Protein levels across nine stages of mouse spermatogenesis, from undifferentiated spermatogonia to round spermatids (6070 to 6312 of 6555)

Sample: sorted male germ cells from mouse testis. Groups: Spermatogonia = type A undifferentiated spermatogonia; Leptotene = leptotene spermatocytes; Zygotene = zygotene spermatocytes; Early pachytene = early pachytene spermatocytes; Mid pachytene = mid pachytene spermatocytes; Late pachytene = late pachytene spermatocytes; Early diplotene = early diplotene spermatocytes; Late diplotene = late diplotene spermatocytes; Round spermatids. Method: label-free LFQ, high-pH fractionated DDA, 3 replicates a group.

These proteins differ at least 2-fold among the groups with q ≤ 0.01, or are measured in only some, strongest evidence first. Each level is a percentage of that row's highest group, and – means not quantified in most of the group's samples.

gene name,Spermatogonia,Leptotene,Zygotene,Early pachytene,Mid pachytene,Late pachytene,Early diplotene,Late diplotene,Round spermatids
Pvalb,62,88,100,52,29,–,–,–,–
Cep83,32,69,53,100,65,61,23,39,43
Rtel1,100,43,–,48,44,64,92,74,71
Hmga1,41,87,30,32,48,50,100,66,79
Ferry3,100,70,89,62,45,–,78,–,–
Pten,97,86,100,64,43,58,55,66,83
Brf1,68,100,53,72,34,68,74,60,47
Gsdmd,100,31,–,–,–,–,–,–,–
Bsdc1,47,79,54,71,100,81,96,78,88
Riok3,71,77,72,81,90,100,80,45,63
Lsm1,90,100,69,50,51,49,51,65,58
Cyth2,53,99,60,50,89,87,61,58,100
Dhrs7,100,–,26,34,–,–,–,–,–
Prodh,58,100,44,28,22,77,61,67,–
Zfx,94,51,17,100,69,45,98,–,–
Prkab1,100,58,28,24,34,–,31,32,33
Pja2,23,24,35,51,100,100,–,31,–
Ercc5,27,100,64,67,47,47,39,33,–
Eif3f,100,77,48,63,78,80,69,92,92
Prnp,–,–,45,39,100,62,40,43,58
Ptcd2,35,16,46,98,50,53,100,47,39
Smurf2,25,62,65,48,28,29,100,34,31
Dhx34,47,63,75,82,100,96,82,66,81
Lipt2,88,79,100,57,72,51,39,50,58
Snrpb2,78,65,47,66,79,90,93,93,100
Arl2,55,92,50,35,27,45,58,41,100
Ints15,90,70,100,48,65,24,31,46,31
Inhba,33,33,99,74,20,–,58,100,59
Rfx8,–,20,100,25,–,–,–,40,–
Tulp3,100,30,–,–,38,–,–,–,–
Dtd2,50,98,100,97,81,67,56,74,52
Bloc1s3,43,21,31,39,36,85,100,87,75
Tomm22,52,41,55,53,59,55,51,100,44
Slc9a1,100,39,32,24,–,–,–,–,–
Siae,100,32,30,36,31,49,44,31,43
Brca2,33,69,93,69,61,100,77,70,37
Cdk5rap2,100,86,47,55,77,71,61,49,73
Psmb7,72,50,46,51,91,63,81,94,100
Smyd5,87,44,51,50,99,100,82,97,86
R3hcc1l,60,36,73,63,49,50,60,84,100
Rad51b,61,100,60,41,33,28,–,–,–
Clu,–,30,49,50,37,–,–,70,100
Tor1b,90,68,60,41,52,100,96,80,77
Fam83g,–,100,77,21,–,–,68,–,47
H2-Ab1,21,–,–,100,–,–,–,–,–
Tmem242,–,–,–,20,95,100,83,37,–
Kif21a,55,56,–,–,–,27,100,–,–
Panx1,100,74,74,28,–,23,–,–,41
Plbd1,20,–,–,–,–,–,–,–,100
Majin,–,–,46,84,53,61,100,79,39
Pla2g7,–,–,100,43,29,–,–,–,–
Ston2,–,100,–,28,57,43,–,24,–
Fzr1,42,–,–,–,–,33,42,100,71
Mtfr1,55,31,54,52,67,85,100,98,81
Slc35b2,53,66,95,100,93,61,41,48,42
Mettl15,36,–,67,100,69,–,53,55,47
Man1a2,43,62,100,71,76,74,71,68,42
Znf536,–,–,–,–,68,100,44,–,36
Itprid2,100,95,93,89,50,35,–,–,–
Rpl39,100,41,58,35,–,–,–,–,–
Ankrd28,70,82,49,48,46,57,48,69,100
Tmco3,–,24,65,48,60,29,30,100,86
Rpa2,76,81,66,50,89,81,78,80,100
Dop1b,74,49,67,75,89,100,85,84,77
Fam32a,100,47,44,52,65,71,81,71,99
Amz2,69,44,74,71,100,82,57,49,62
Kdsr,56,86,100,64,68,45,43,37,61
Siah1b/Siah1a,24,18,28,42,57,73,100,53,36
Eya3,65,68,62,50,100,79,80,55,73
MNCb-2990,45,–,38,–,100,–,–,81,–
Sec14l1,100,53,52,45,84,81,34,35,76
Rnf181,75,–,45,80,92,100,67,50,43
Cox11,51,100,66,54,48,89,79,70,60
Srsf4,92,93,67,48,91,84,95,100,82
Pdap1,100,82,75,49,99,67,57,58,75
Pex11a,30,100,99,67,–,–,–,–,–
Lpxn,100,–,–,–,–,–,32,74,50
Pex10,99,90,83,100,65,49,72,49,44
Kdm4d,–,–,–,35,60,87,100,92,99
Brat1,100,78,49,49,37,24,24,47,25
Dnmbp,–,100,52,–,–,–,24,–,–
Sec61a1,100,66,93,91,28,31,34,35,40
Rala,52,32,94,100,57,57,51,60,39
Dtwd1,–,–,–,33,78,100,77,55,–
Skt,12,24,25,12,–,–,100,25,27
Zswim1,100,–,–,–,31,37,–,–,–
L3hypdh,41,100,–,42,–,–,–,–,–
Tmub2,50,30,27,41,49,46,67,100,45
Smyd4,100,47,64,53,67,45,39,42,35
Abcb1a,99,100,75,51,50,–,–,42,35
Ggnbp1,–,–,–,–,61,99,72,100,86
Zzz3,84,99,100,30,–,–,–,–,–
Dtd1,43,100,88,66,69,89,68,49,74
Znf653,–,40,44,78,92,60,67,65,100
Vhl,30,57,–,29,60,100,61,60,54
Cep44,59,42,61,100,100,95,90,80,80
Mapk11,–,–,–,35,57,52,45,100,43
Trmt44,65,74,100,70,39,77,60,37,54
Zdhhc4,46,63,100,81,59,60,41,58,60
Creld1,100,–,22,35,70,77,–,38,41
Traf6,77,100,37,28,27,18,19,–,27
Fastkd1,100,–,98,48,37,26,–,20,33
Tmod3,77,50,78,78,90,100,87,71,70
Ccna2,100,41,32,–,–,–,–,–,–
Mettl18,100,46,49,37,83,69,–,78,–
Slc44a1,100,17,–,–,–,–,–,–,–
Sgo1,100,42,38,29,37,30,–,–,–
Mrps18b,35,66,58,31,75,100,82,95,83
Ubox5,67,47,76,56,83,100,79,63,66
Ubap1,60,40,40,39,40,100,52,55,83
Ube3b,45,50,62,74,100,63,72,69,91
Pom121l2,–,–,–,22,51,85,77,100,81
Itgb5,100,27,30,98,33,–,46,–,–
Pcif1,79,79,38,39,63,72,78,90,100
Senp8,38,29,35,29,53,49,30,44,100
Alg2,100,76,90,69,88,82,92,100,50
Aldh3a1,78,41,–,–,43,–,–,38,100
Mrpl20,88,37,73,100,53,53,47,54,55
Tango2,62,100,66,38,37,48,45,47,66
Srp14,41,82,100,60,56,50,46,48,62
Sf3b4,74,52,54,49,100,50,57,84,84
Baiap2l1,55,42,100,55,45,44,35,35,27
Zbtb48,31,–,59,58,73,90,100,84,59
Myo19,62,71,100,69,33,33,51,43,60
Ska2,65,100,68,42,39,67,41,44,46
Ak6,100,72,59,45,47,65,–,30,–
Pafah1b3,77,100,54,45,56,60,56,39,61
Mettl5,35,58,100,54,73,46,39,–,40
Cdt1,–,–,–,–,100,48,–,36,58
Tamm41,100,51,64,78,36,39,37,76,56
Epc1,52,–,–,34,45,51,65,100,64
Q3U6N9,51,67,92,100,55,53,48,69,47
Vac14,100,47,77,78,92,56,69,70,48
Pcgf1,100,92,29,47,–,32,32,–,–
Nlrx1,100,33,35,52,35,29,45,–,–
Samd15,–,–,–,–,36,61,48,38,100
Armh3,60,58,67,83,100,82,45,57,65
Snta1,39,100,32,–,–,–,–,–,–
Ercc8,38,100,38,55,84,50,84,99,98
Ndufaf6,34,51,58,88,100,76,40,41,90
Avl9,52,100,76,44,38,49,52,27,36
Fam3b,54,47,100,–,25,39,36,26,32
Ndufb4,87,49,57,71,91,90,84,100,80
Cbfa2t2,100,–,25,54,79,74,51,–,–
Ppil1,100,83,69,63,45,63,58,43,64
Ppip5k1,100,–,94,73,20,–,–,–,–
Mrpl17,100,59,46,98,78,65,69,78,59
Polr1h,96,96,100,77,51,67,45,44,57
Mrps30,100,77,72,82,65,75,67,60,50
Slc4a7,27,78,89,100,62,59,46,64,61
Rapgef2,100,45,73,46,61,57,60,38,38
Atp5mg,86,44,59,51,49,50,75,100,45
Mien1,41,42,46,41,68,66,59,100,98
Blzf1,40,34,62,80,100,59,86,76,82
Caps2,–,–,–,–,31,58,65,100,51
Mfsd8,–,31,100,95,89,60,–,60,–
Zcchc4,55,56,100,80,37,23,64,46,57
Tctn1,–,–,–,47,85,100,87,51,49
Dsn1,52,100,56,50,30,56,63,81,60
Naa38,46,62,53,100,93,89,73,73,93
Apba3,100,31,–,–,–,–,–,–,–
Spidr,42,73,100,90,63,81,80,65,53
Pcnp,32,54,29,31,37,62,100,44,60
Sptlc2,95,64,100,69,51,84,56,53,44
Rubcn,23,100,54,29,–,36,46,–,–
Prdm10,36,–,–,–,55,75,71,100,47
Arfrp1,61,75,100,64,56,73,49,87,75
D3Z070,–,–,–,–,–,–,26,35,100
Mblac1,–,–,–,–,38,58,100,72,65
Slc39a11,73,–,36,41,42,–,–,100,80
Vps72,49,22,38,56,28,56,100,100,52
Becn1,70,100,67,59,56,52,49,50,57
Tmem259,41,54,97,100,53,77,75,42,57
Card19,100,67,72,53,48,33,–,–,–
Coro2a,51,77,43,34,–,–,–,–,100
Ttc33,64,69,50,63,68,88,100,79,63
Ube2v1,58,79,52,35,53,58,63,100,84
Mrps14,75,48,79,75,57,77,100,86,60
Limd1,100,44,49,50,38,–,–,–,–
Usp10,62,38,46,63,98,100,72,56,73
Fv4,78,–,41,–,–,–,–,78,100
Lrsam1,54,100,78,44,48,56,51,59,45
Hus1,64,45,100,82,–,–,–,–,–
Atf6,–,–,70,91,100,74,68,–,37
Ssbp2,100,87,50,42,–,–,–,–,–
Dennd11,–,100,51,30,–,–,–,–,–
Slc4a8,38,–,–,–,49,59,79,98,100
Gatd3,54,67,77,100,30,24,50,54,54
Mcoln1,35,100,87,80,44,–,–,–,45
Fam136a,57,100,87,71,74,61,44,58,74
Ccdc14,52,35,54,100,51,41,29,39,–
Mrpl11,87,46,57,66,84,85,80,86,100
Snrnp48,39,75,35,51,28,73,54,51,100
Syt7,–,100,60,25,–,–,–,–,–
Pard6b,98,100,55,69,77,60,56,49,60
Mnt,100,26,–,–,–,–,–,–,–
Commd1,70,100,71,69,90,69,45,57,43
Egflam,84,78,64,41,38,69,83,100,89
Ncoa2,71,100,65,48,56,82,73,66,68
Ctdp1,100,71,58,49,68,56,64,62,62
Polr1f,76,71,100,88,71,69,62,42,49
Ammecr1,45,100,36,35,52,52,39,23,26
Col18a1,64,70,86,75,39,–,–,–,100
Mrpl9,100,57,90,87,64,50,55,67,53
Tmco6,49,74,63,49,60,81,100,79,94
Slf1,–,66,100,58,75,71,65,58,33
Amotl1,35,–,–,–,–,–,–,–,100
Rasal1,30,100,–,–,–,–,–,–,–
Znf76,47,96,98,56,64,55,89,100,73
Pdzd9,–,–,–,–,–,–,42,100,45
Rexo1,41,43,40,100,71,66,57,44,43
Q9D2X8,100,43,40,52,80,50,54,60,66
Gemin7,51,100,88,93,63,78,52,43,50
Cdyl2,100,91,62,37,60,56,58,50,57
G6pd2,28,–,–,–,–,–,–,–,100
Prkag1,80,59,51,34,100,61,55,59,51
Cebpzos,40,53,76,79,100,79,60,57,45
Naxe,48,60,57,71,100,60,88,67,88
Lypla1,46,47,51,44,100,68,45,49,56
Psmb4,60,100,36,44,46,46,35,57,49
Pcnx4,100,–,45,31,74,60,56,52,48
Uck1,100,66,24,29,50,65,72,79,56
Top6bl,–,–,100,42,–,–,–,–,–
Cox10,65,66,95,86,60,74,100,73,50
Wdfy1,–,95,92,94,64,48,54,100,–
Crppa,58,81,36,100,79,57,53,54,44
Gatad1,45,41,95,100,67,60,50,–,45
Stx6,78,50,100,97,48,48,60,62,57
Trappc5,41,82,70,71,97,81,100,82,98
Snx7,100,–,36,–,–,–,46,69,65
Serpini1,100,32,94,90,–,–,–,–,–
Fbxl20,71,38,44,79,73,100,60,52,48
Taok2,52,69,47,66,75,100,82,58,46
Tube1,62,100,51,49,65,81,82,72,80
Pars2,100,46,53,63,–,30,34,35,30
Usp46/Usp12,61,38,64,66,54,57,100,–,–
Cep57,57,57,37,46,–,–,–,50,100
Ttc14,37,47,35,51,78,100,82,59,43
Faap20,43,61,50,–,100,96,61,66,47
Sf3b6,54,47,53,57,59,66,67,100,80
Mmab,100,41,50,40,40,34,42,41,–
Rftn2,30,–,–,–,34,51,72,42,100
Mzt2,76,100,80,59,76,49,44,41,52